**Fecal bile acids in female C57BL/6 mice fed a control or 2% cholestyramine diet over four weeks**

Young female C57BL/6 mice were put on either a control diet or one containing 2% cholestyramine, and feces were collected at the start and after 14, 21 and 28 days. Cholestyramine is a resin that binds bile acids in the gut, preventing their reabsorption and increasing the amount of bile acid that reaches the colon and is excreted. The study used this to raise intestinal bile acid availability and ask whether it favours colonization by Enterobacteriaceae such as E. coli. Bile acids were extracted from feces with methanol and measured by negative-mode reversed-phase LC-MS.

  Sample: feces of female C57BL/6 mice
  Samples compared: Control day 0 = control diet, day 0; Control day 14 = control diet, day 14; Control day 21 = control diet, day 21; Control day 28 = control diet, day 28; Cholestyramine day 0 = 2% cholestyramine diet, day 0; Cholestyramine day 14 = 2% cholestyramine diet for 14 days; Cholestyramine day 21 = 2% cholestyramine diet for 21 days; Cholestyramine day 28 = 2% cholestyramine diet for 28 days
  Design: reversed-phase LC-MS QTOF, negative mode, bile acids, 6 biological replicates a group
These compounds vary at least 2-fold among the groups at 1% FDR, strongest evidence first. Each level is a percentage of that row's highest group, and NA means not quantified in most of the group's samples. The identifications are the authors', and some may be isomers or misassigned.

Name	Control day 0	Control day 14	Control day 21	Control day 28	Cholestyramine day 0	Cholestyramine day 14	Cholestyramine day 21	Cholestyramine day 28
Taurochenodeoxycholic acid	2	<1	<1	<1	3	13	99	100
Taurocholic acid	1	<1	<1	<1	2	3	98	100
Ursodeoxycholic acid	35	78	77	100	16	3	2	2
Tauroursodeoxycholic acid	8	2	2	3	9	54	100	93
Chenodeoxycholic acid	3	2	2	1	2	100	27	45
Cholic acid	3	3	7	2	3	100	50	59
Glycocholic acid	13	11	13	14	13	22	100	58
Hyodeoxycholic acid	18	10	31	29	6	100	3	6
Glycolithocholic acid	31	69	69	100	30	24	20	50
Taurohyodeoxycholic acid	100	53	66	52	87	12	15	15
Glycochenodeoxycholic acid	26	36	42	88	20	52	100	91
Lithocholic acid	41	47	29	100	34	22	15	12
Glycohyodeoxycholic acid	39	90	95	100	36	57	76	91
Glycodeoxycholic acid	48	94	80	100	43	44	58	78
Taurodeoxycholic acid	97	68	100	46	83	38	44	46

Taurine-conjugated primary bile acids, mainly taurocholic and taurochenodeoxycholic acid and to a lesser extent tauroursodeoxycholic acid, rise to their highest levels in cholestyramine-fed mice at days 21 and 28, consistent with more conjugated bile acid escaping ileal reabsorption. Unconjugated cholic, chenodeoxycholic and hyodeoxycholic acids peak earlier, at day 14 of the cholestyramine diet, while lithocholic and ursodeoxycholic acid are highest in control mice. Control animals also shift somewhat with age, so each cholestyramine time point is best compared with the control at the same day.